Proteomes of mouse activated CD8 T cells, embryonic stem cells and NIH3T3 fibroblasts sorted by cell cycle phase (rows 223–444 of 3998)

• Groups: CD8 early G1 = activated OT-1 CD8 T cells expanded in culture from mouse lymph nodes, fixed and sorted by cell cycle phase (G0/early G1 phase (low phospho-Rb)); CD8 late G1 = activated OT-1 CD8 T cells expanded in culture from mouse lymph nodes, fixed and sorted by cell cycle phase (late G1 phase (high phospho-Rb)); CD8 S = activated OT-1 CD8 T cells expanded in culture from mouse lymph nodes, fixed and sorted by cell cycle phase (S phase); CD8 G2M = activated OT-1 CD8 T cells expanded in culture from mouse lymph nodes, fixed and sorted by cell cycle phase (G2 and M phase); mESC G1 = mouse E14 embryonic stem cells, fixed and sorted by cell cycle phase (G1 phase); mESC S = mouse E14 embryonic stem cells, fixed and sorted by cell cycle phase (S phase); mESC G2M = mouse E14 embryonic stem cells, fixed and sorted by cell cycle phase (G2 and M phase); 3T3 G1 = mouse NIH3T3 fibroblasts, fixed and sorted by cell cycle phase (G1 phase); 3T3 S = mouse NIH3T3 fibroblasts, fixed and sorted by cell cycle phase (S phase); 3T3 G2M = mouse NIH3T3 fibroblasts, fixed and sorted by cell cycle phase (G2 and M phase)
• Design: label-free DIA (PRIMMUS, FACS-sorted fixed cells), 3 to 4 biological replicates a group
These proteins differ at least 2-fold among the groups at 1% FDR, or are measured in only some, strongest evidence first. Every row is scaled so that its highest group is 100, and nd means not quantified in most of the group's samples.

gene name,protein,CD8 early G1,CD8 late G1,CD8 S,CD8 G2M,mESC G1,mESC S,mESC G2M,3T3 G1,3T3 S,3T3 G2M
Zc3hav1,Zinc finger CCCH-type antiviral protein 1,95,100,94,97,19,18,15,36,40,39
Parp9,Protein mono-ADP-ribosyltransferase PARP9,100,96,94,94,nd,nd,10,23,22,23
Cbfb,Core-binding factor subunit beta,97,100,96,98,18,17,16,28,29,26
Igf2bp2,Insulin-like growth factor 2 mRNA-binding protein 2,9,8,9,9,35,34,33,96,100,92
Arpc1b,Actin-related protein 2/3 complex subunit 1B,100,90,85,84,10,10,14,40,38,40
Rcn3,Reticulocalbin-3,4,3,1,3,13,8,12,100,91,71
Fabp5,Fatty acid-binding protein 5,40,43,40,43,7,7,7,77,100,82
Sun2,SUN domain-containing protein 2,98,91,89,100,7,6,7,45,42,48
Malt1,Mucosa-associated lymphoid tissue lymphoma translocation protein 1 homolog,100,78,76,76,10,12,9,13,12,14
Rps6ka1,Ribosomal protein S6 kinase alpha-1,100,89,87,87,81,87,94,19,17,18
Cnn2,Calponin-2,49,53,50,53,10,10,10,91,95,100
Wdr1,WD repeat-containing protein 1,100,92,87,85,15,15,17,67,64,67
Pclaf,PCNA-associated factor,10,53,100,76,7,11,8,7,29,20
Ndrg1,Protein NDRG1,53,32,30,32,9,11,8,88,100,91
Cep170,Centrosomal protein of 170 kDa,22,20,21,22,16,17,14,91,99,100
Eed,Polycomb protein EED,27,29,28,27,92,97,100,17,18,18
Rnf213,E3 ubiquitin-protein ligase RNF213,100,97,92,95,18,16,17,40,38,39
Ctnna1,Catenin alpha-1,13,14,14,14,96,98,100,50,50,49
Pck2,"Phosphoenolpyruvate carboxykinase [GTP], mitochondrial",41,35,34,36,7,8,10,95,94,100
Myadm,Myeloid-associated differentiation marker,7,4,4,5,47,41,47,100,97,98
Csk,Tyrosine-protein kinase CSK,98,100,97,98,14,12,12,20,19,21
Lrrfip1,Leucine-rich repeat flightless-interacting protein 1,85,78,76,74,10,8,12,87,100,93
Marcksl1,MARCKS-related protein,9,10,12,11,89,100,91,41,49,46
Csnk1e,Casein kinase I isoform epsilon,11,14,13,13,97,100,88,55,69,57
Hmces,Abasic site processing protein HMCES,10,14,13,14,76,93,100,8,9,8
Espl1,Separin,9,14,30,39,28,59,100,8,13,33
Bcat1,"Branched-chain-amino-acid aminotransferase, cytosolic",14,17,15,16,95,99,100,66,60,59
Farp1,"FERM, ARHGEF and pleckstrin domain-containing protein 1",10,11,11,12,10,6,5,100,92,84
Klhl22,Kelch-like protein 22,nd,8,nd,9,52,55,67,95,97,100
Slc1a4,Neutral amino acid transporter A,13,14,12,12,nd,8,9,88,88,100
Dock7,Dedicator of cytokinesis protein 7,nd,nd,nd,10,20,28,24,98,97,100
Rai14,Ankycorbin,4,7,5,8,35,34,35,97,99,100
Pdlim5,PDZ and LIM domain protein 5,26,22,21,22,14,15,15,85,100,97
Fam107b,Protein FAM107B,95,96,100,98,nd,4,nd,18,20,17
Ppic,Peptidyl-prolyl cis-trans isomerase C,6,6,5,6,12,10,9,80,100,81
Mogs,Mannosyl-oligosaccharide glucosidase,92,92,95,100,16,15,14,59,62,61
Stim1,Stromal interaction molecule 1,100,95,93,91,9,15,10,48,58,48
Pik3r1,Phosphatidylinositol 3-kinase regulatory subunit alpha,100,87,84,88,13,12,14,40,43,42
Lamb1,Laminin subunit beta-1,48,57,61,63,10,12,11,90,100,91
Bst2,Bone marrow stromal antigen 2,85,100,82,87,19,20,19,4,4,7
Trio,Triple functional domain protein,22,15,17,20,nd,10,17,90,100,100
Blvra,Biliverdin reductase A,100,94,90,86,14,14,15,88,87,93
Ect2,Protein ECT2,8,18,44,58,84,85,100,12,26,51
Gpx4,Phospholipid hydroperoxide glutathione peroxidase GPX4,40,39,40,41,93,93,100,18,17,18
Ostf1,Osteoclast-stimulating factor 1,100,83,81,79,6,6,7,18,20,20
Dcakd,Dephospho-CoA kinase domain-containing protein,10,11,12,13,92,96,100,45,47,49
Ptgfrn,Prostaglandin F2 receptor negative regulator,9,7,6,10,30,36,41,86,100,95
L2hgdh,"L-2-hydroxyglutarate dehydrogenase, mitochondrial",15,13,13,15,81,85,100,79,78,77
Mbd2,Methyl-CpG-binding domain protein 2,100,93,92,92,6,6,8,22,22,24
Cp,Ceruloplasmin,5,5,6,6,100,80,69,91,94,75
Ckap2,Cytoskeleton-associated protein 2,14,25,38,55,67,74,100,25,36,70
Arpc3,Actin-related protein 2/3 complex subunit 3,100,90,89,89,14,15,17,35,35,37
Nfkb1,Nuclear factor NF-kappa-B p105 subunit,100,85,87,87,14,21,17,31,29,30
Jarid2,Protein Jumonji,10,10,10,11,90,88,100,nd,nd,nd
Slc25a13,"Electrogenic aspartate/glutamate antiporter SLC25A13, mitochondrial",18,17,18,17,92,83,100,58,60,61
Micall2,MICAL-like protein 2,nd,nd,nd,nd,nd,nd,5,91,98,100
Dab2,Disabled homolog 2,10,9,nd,6,12,11,nd,73,100,87
Cdc42bpb,Serine/threonine-protein kinase MRCK beta,23,20,12,10,46,48,46,100,95,100
Eno3,Beta-enolase,26,26,26,25,14,12,15,92,97,100
Ppp3ca,Protein phosphatase 3 catalytic subunit alpha,40,37,38,37,17,17,16,98,95,100
Pfn2,Profilin-2,10,8,8,8,13,13,9,91,100,88
Ivd,"Isovaleryl-CoA dehydrogenase, mitochondrial",31,23,22,23,14,16,14,96,100,99
Upp1,Uridine phosphorylase 1,nd,nd,nd,nd,66,71,100,6,6,6
Acsl5,Long-chain-fatty-acid--CoA ligase 5,99,100,94,98,21,14,19,53,54,53
Trip12,E3 ubiquitin-protein ligase TRIP12,36,33,31,31,98,96,100,21,19,20
Mkrn1,E3 ubiquitin-protein ligase makorin-1,nd,5,4,nd,84,93,100,nd,nd,nd
Lamp2,Lysosome-associated membrane glycoprotein 2,51,38,37,34,9,11,10,100,97,94
Notch2,Neurogenic locus notch homolog protein 2,31,26,25,28,15,13,19,99,92,100
Oat,"Ornithine aminotransferase, mitochondrial",40,41,37,41,16,16,17,100,96,96
Ak4,"Adenylate kinase 4, mitochondrial",23,16,15,17,85,79,100,30,28,28
Flii,Protein flightless-1 homolog,100,91,91,90,19,19,19,71,74,74
Slc12a2,Solute carrier family 12 member 2,14,17,18,18,32,32,28,100,91,89
Ehd1,EH domain-containing protein 1,26,24,23,23,45,50,49,99,98,100
Dpp4,Dipeptidyl peptidase 4,100,84,87,87,33,42,34,9,13,12
Ptbp3,Polypyrimidine tract-binding protein 3,100,97,90,94,18,13,18,34,32,29
Eml3,Echinoderm microtubule-associated protein-like 3,100,93,91,96,13,16,12,31,27,30
Poglut3,Protein O-glucosyltransferase 3,10,10,11,10,nd,nd,7,99,93,100
Stk26,Serine/threonine-protein kinase 26,99,100,96,96,20,14,7,20,18,nd
Nt5c,"5'(3')-deoxyribonucleotidase, cytosolic type",100,91,78,81,20,18,23,72,74,79
Pdcd6ip,Programmed cell death 6-interacting protein,100,79,76,75,19,18,17,58,57,60
Apobec3,DNA dC->dU-editing enzyme APOBEC-3,100,98,96,96,40,40,45,16,12,18
Plekho2,Pleckstrin homology domain-containing family O member 2,89,75,80,81,nd,15,20,89,97,100
Sh3bp4,SH3 domain-binding protein 4,20,19,16,13,60,78,80,83,92,100
Tom1l2,TOM1-like protein 2,14,14,11,18,9,nd,11,99,89,100
Camk2d,Calcium/calmodulin-dependent protein kinase type II subunit delta,47,44,43,45,nd,15,nd,100,91,98
Arfgap3,ADP-ribosylation factor GTPase-activating protein 3,45,37,38,36,18,13,19,100,95,91
Itpk1,Inositol-tetrakisphosphate 1-kinase,25,29,28,26,85,93,100,10,12,nd
Nadk2,"NAD kinase 2, mitochondrial",25,16,18,20,84,87,70,100,99,89
Poglut1,Protein O-glucosyltransferase 1,21,20,21,20,65,67,73,100,100,95
Bcap29,B-cell receptor-associated protein 29,100,93,92,89,15,17,21,31,28,30
Acat1,"Acetyl-CoA acetyltransferase, mitochondrial",57,52,49,49,15,16,14,96,100,99
Ap1s3,AP-1 complex subunit sigma-3,100,86,87,100,nd,6,nd,nd,nd,nd
Fam111a,Serine protease FAM111A,8,49,91,87,nd,40,45,nd,100,85
Flnb,Filamin-B,21,20,20,21,35,32,35,94,100,96
Fhl2,Four and a half LIM domains protein 2,15,17,16,17,nd,nd,nd,100,92,96
Aldh18a1,Delta-1-pyrroline-5-carboxylate synthase,90,81,79,81,14,13,15,100,96,95
Slfn9,Schlafen family member 9,28,37,38,37,15,15,14,79,97,100
Ptgr1,Prostaglandin reductase 1,10,8,8,8,36,37,39,100,72,68
Gnaq,Guanine nucleotide-binding protein G(q) subunit alpha,22,18,17,20,11,17,23,100,100,98
Itgb1,Integrin beta-1,33,32,32,34,22,22,21,91,100,98
Tpbg,Trophoblast glycoprotein,nd,nd,nd,nd,nd,nd,8,100,96,92
Psrc1,Proline/serine-rich coiled-coil protein 1,39,23,23,26,84,89,100,20,13,24
Poglut2,Protein O-glucosyltransferase 2,21,20,18,19,22,21,21,100,96,97
Lck,Proto-oncogene tyrosine-protein kinase LCK,100,92,94,86,6,4,3,nd,12,21
Dstn,Destrin,21,16,16,15,77,74,72,100,92,84
Mtpn,Myotrophin,17,16,14,12,25,22,21,100,95,89
Cap1,Adenylyl cyclase-associated protein 1,100,87,83,80,19,18,20,54,49,51
Dnajc3,DnaJ homolog subfamily C member 3,83,85,83,82,23,29,20,96,100,94
Pmm1,Phosphomannomutase 1,18,21,22,20,99,100,87,20,18,15
Myh10,Myosin-10,21,7,16,5,23,24,23,100,88,100
Aurka,Aurora kinase A,9,15,37,56,25,44,100,nd,18,49
Ldha,L-lactate dehydrogenase A chain,100,87,84,90,15,12,17,26,25,28
Sccpdh,Saccharopine dehydrogenase-like oxidoreductase,17,15,14,15,81,89,94,100,87,89
Aacs,Acetoacetyl-CoA synthetase,85,87,80,78,16,19,18,100,83,91
Slc25a24,Mitochondrial adenyl nucleotide antiporter SLC25A24,22,18,17,17,nd,nd,nd,100,93,92
Tpm2,Tropomyosin beta chain,nd,nd,nd,nd,2,2,1,79,100,67
Anln,Anillin,8,19,30,39,66,69,82,38,59,100
Arpc5,Actin-related protein 2/3 complex subunit 5,100,91,90,89,15,15,14,45,42,46
Znf219,Zinc finger protein 219,19,16,16,14,100,75,87,23,31,33
Bcl2,Apoptosis regulator Bcl-2,100,81,82,83,nd,nd,nd,8,10,12
Acadvl,"Very long-chain specific acyl-CoA dehydrogenase, mitochondrial",66,55,53,53,19,21,19,100,98,99
Taf7,Transcription initiation factor TFIID subunit 7,22,25,25,25,94,100,87,18,17,16
H3-5,Histone H3.3C,100,90,84,74,12,9,9,8,11,14
Map4k1,Mitogen-activated protein kinase kinase kinase kinase 1,100,96,94,94,9,13,13,nd,nd,nd
Myl6,Myosin light polypeptide 6,55,46,43,46,8,8,9,95,100,87
Prune2,Protein prune homolog 2,nd,7,nd,8,79,88,98,86,100,99
Glipr2,Golgi-associated plant pathogenesis-related protein 1,100,90,85,83,9,7,7,34,40,33
Serpinh1,Serpin H1,36,14,27,nd,4,5,3,95,100,85
Camk1,Calcium/calmodulin-dependent protein kinase type 1,nd,nd,nd,nd,nd,8,13,100,92,98
Pls3,Plastin-3,nd,nd,nd,nd,8,10,9,100,95,94
Rigi,Antiviral innate immune response receptor RIG-I,100,86,81,83,16,16,14,38,32,35
Tdrkh,Tudor and KH domain-containing protein,nd,nd,5,6,nd,nd,10,83,100,93
Nr3c1,Glucocorticoid receptor,54,50,52,45,nd,nd,14,99,100,100
Micu1,"Calcium uptake protein 1, mitochondrial",18,19,19,19,nd,nd,nd,100,95,96
Gstt2,Glutathione S-transferase theta-2,100,77,76,76,8,12,10,nd,nd,nd
Tubb2a,Tubulin beta-2A chain,21,20,18,19,89,86,100,57,56,66
Arhgef1,Rho guanine nucleotide exchange factor 1,100,94,92,94,19,20,20,20,19,19
Cyfip1,Cytoplasmic FMR1-interacting protein 1,25,17,18,15,54,57,69,97,93,100
Pias2,E3 SUMO-protein ligase PIAS2,13,nd,15,27,100,90,88,25,30,27
Ung,Uracil-DNA glycosylase,4,17,13,7,69,100,84,12,24,nd
Snx18,Sorting nexin-18,22,19,20,23,59,61,50,91,94,100
Vasp,Vasodilator-stimulated phosphoprotein,100,85,81,85,21,22,22,29,29,26
Crip1,Cysteine-rich protein 1,98,88,100,90,7,10,6,nd,nd,nd
Ncam1,Neural cell adhesion molecule 1,nd,nd,nd,nd,13,12,12,100,100,94
Prdx6,Peroxiredoxin-6,27,27,25,24,54,58,56,92,100,95
Vwa5a,von Willebrand factor A domain-containing protein 5A,100,84,88,83,19,21,21,86,66,72
Prr11,Proline-rich protein 11,10,30,57,100,16,16,28,10,24,59
Ak3,"GTP:AMP phosphotransferase AK3, mitochondrial",63,53,46,50,17,19,16,93,100,91
Prkra,Interferon-inducible double-stranded RNA-dependent protein kinase activator A,23,20,23,24,25,29,32,97,100,97
Sipa1l3,Signal-induced proliferation-associated 1-like protein 3,nd,11,8,20,50,49,51,91,99,100
Cox7a2l,"Cytochrome c oxidase subunit 7A2-like, mitochondrial",16,21,19,20,81,82,100,57,60,59
Dysf,Dysferlin,24,nd,nd,nd,13,7,17,100,87,81
Kif11,Kinesin-like protein KIF11,15,38,75,100,33,35,52,11,22,44
Kif21a,Kinesin-like protein KIF21A,8,7,7,4,100,64,62,50,41,41
Fez2,Fasciculation and elongation protein zeta-2,14,13,13,13,18,18,20,90,100,56
Arhgap35,Rho GTPase-activating protein 35,15,nd,15,13,77,75,73,96,93,100
Fkbp11,Peptidyl-prolyl cis-trans isomerase FKBP11,12,10,10,10,40,28,36,67,100,78
Lpcat1,Lysophosphatidylcholine acyltransferase 1,10,13,12,13,100,86,100,59,53,59
Snx7,Sorting nexin-7,nd,nd,5,nd,nd,nd,nd,100,93,96
Phgdh,D-3-phosphoglycerate dehydrogenase,85,80,80,75,15,15,17,93,88,100
Tet2,Methylcytosine dioxygenase TET2,14,15,15,15,100,90,95,nd,nd,nd
Rest,RE1-silencing transcription factor,17,16,15,17,93,100,92,33,29,29
Psat1,Phosphoserine aminotransferase,48,50,50,47,13,16,19,84,100,92
Alcam,CD166 antigen,11,8,9,9,nd,nd,nd,84,100,90
Nedd4l,E3 ubiquitin-protein ligase NEDD4-like,18,18,19,19,71,59,59,93,100,93
Smarcad1,SWI/SNF-related matrix-associated actin-dependent regulator of chromatin subfamily A containing DEAD/H box 1,21,23,23,23,88,86,100,27,29,28
Itgav,Integrin alpha-V,33,26,26,28,17,12,14,95,100,95
Abcg2,Broad substrate specificity ATP-binding cassette transporter ABCG2,10,9,10,10,45,42,46,88,96,100
Ilk,Scaffold protein ILK,67,68,67,73,18,22,22,97,96,100
Racgap1,Rac GTPase-activating protein 1,14,30,73,100,61,72,79,18,30,61
H1-2,Histone H1.2,99,93,97,100,15,19,19,19,20,22
Fut8,"Alpha-(1,6)-fucosyltransferase",100,95,87,94,nd,14,14,46,46,44
Zc2hc1a,Zinc finger C2HC domain-containing protein 1A,nd,6,nd,nd,45,42,42,91,88,100
Cybc1,Cytochrome b-245 chaperone 1,100,84,88,86,15,19,17,59,53,62
Trim24,Transcription intermediary factor 1-alpha,12,12,13,11,100,96,97,15,15,14
Fech,"Ferrochelatase, mitochondrial",20,19,21,22,19,21,25,96,95,100
Elf4,ETS-related transcription factor Elf-4,98,90,100,92,nd,nd,nd,nd,9,nd
Fmnl3,Formin-like protein 3,nd,100,nd,nd,4,4,4,16,15,18
Fbln2,Fibulin-2,nd,nd,5,nd,nd,nd,nd,99,100,85
Prdx5,"Peroxiredoxin-5, mitochondrial",30,25,24,23,25,25,26,100,92,88
Ctnnd1,Catenin delta-1,24,25,22,22,58,64,69,97,100,94
Rnpep,Aminopeptidase B,100,86,87,83,16,16,21,48,43,42
Gmnn,Geminin,nd,30,59,57,12,74,100,nd,44,41
Septin1,Septin-1,100,96,91,94,26,27,29,nd,nd,13
Tacc3,Transforming acidic coiled-coil-containing protein 3,20,50,78,100,55,51,75,24,42,77
Cr1l,Complement component receptor 1-like protein,100,97,97,95,9,11,13,35,31,39
Endog,"Endonuclease G, mitochondrial",61,77,73,73,100,95,100,19,22,20
Wls,Protein wntless homolog,7,5,9,8,nd,nd,nd,100,97,100
Sting1,Stimulator of interferon genes protein,100,94,92,95,11,nd,nd,13,17,12
Tap2,Antigen peptide transporter 2,100,93,88,88,nd,nd,nd,6,nd,6
Pcbp4,Poly(rC)-binding protein 4,nd,nd,7,nd,98,84,94,96,100,91
Rps6ka3,Ribosomal protein S6 kinase alpha-3,100,98,94,93,23,24,21,40,39,39
Cndp2,Cytosolic non-specific dipeptidase,100,97,96,96,35,36,34,22,23,22
Sipa1,Signal-induced proliferation-associated protein 1,87,95,98,100,20,17,11,49,50,51
Erap1,Endoplasmic reticulum aminopeptidase 1,100,100,96,93,nd,nd,nd,28,25,28
Tmtc3,Protein O-mannosyl-transferase TMTC3,3,nd,nd,nd,34,36,38,100,97,100
Akt3,RAC-gamma serine/threonine-protein kinase,8,9,nd,nd,nd,55,49,100,84,97
Znf385a,Zinc finger protein 385A,15,nd,nd,10,100,100,84,83,75,77
Plgrkt,Plasminogen receptor (KT),56,49,48,49,nd,nd,9,100,91,85
Spag5,Sperm-associated antigen 5,14,32,68,94,48,55,76,36,57,100
Ulk1,Serine/threonine-protein kinase ULK1,16,11,12,13,86,95,100,28,30,27
Fpgs,"Folylpolyglutamate synthase, mitochondrial",16,24,20,23,92,99,100,28,29,31
Cryz,Quinone oxidoreductase,29,21,24,20,63,65,70,100,89,95
Tgfb1,Transforming growth factor beta-1 proprotein,85,97,100,100,nd,nd,11,12,15,nd
Pnpla6,Patatin-like phospholipase domain-containing protein 6,19,17,16,15,89,94,100,40,38,40
Specc1l,Cytospin-A,20,22,20,23,41,39,37,96,100,95
Cnp,"2',3'-cyclic-nucleotide 3'-phosphodiesterase",100,92,92,90,13,12,14,nd,64,44
Epha2,Ephrin type-A receptor 2,8,9,18,9,80,94,100,40,40,40
Acsl4,Long-chain-fatty-acid--CoA ligase 4,97,97,95,100,20,21,18,43,41,42
Itsn1,Intersectin-1,20,17,15,17,44,35,39,89,100,98
Tbc1d5,TBC1 domain family member 5,45,42,41,43,nd,nd,17,87,93,100
Ndufb4,NADH dehydrogenase [ubiquinone] 1 beta subcomplex subunit 4,100,91,91,90,88,93,95,25,25,26
Ndc80,Kinetochore protein NDC80 homolog,18,38,84,100,60,64,77,28,54,80
Nisch,Nischarin,22,21,21,21,87,81,100,67,65,68
Tpi1,Triosephosphate isomerase,97,87,86,89,20,25,23,100,97,93
Znf431,Zinc finger protein 431,16,18,17,18,82,94,100,21,22,22
Fn1,Fibronectin,nd,nd,nd,nd,8,9,10,100,86,82
Pea15,Astrocytic phosphoprotein PEA-15,15,15,14,15,6,7,10,100,92,86
Peg10,Retrotransposon-derived protein PEG10,nd,nd,nd,nd,87,87,100,6,nd,6
Gstm2,Glutathione S-transferase Mu 2,nd,nd,nd,nd,9,10,10,100,92,91
Twf1,Twinfilin-1,30,30,27,26,58,64,60,100,100,98
Add1,Alpha-adducin,100,91,88,85,29,25,26,43,37,35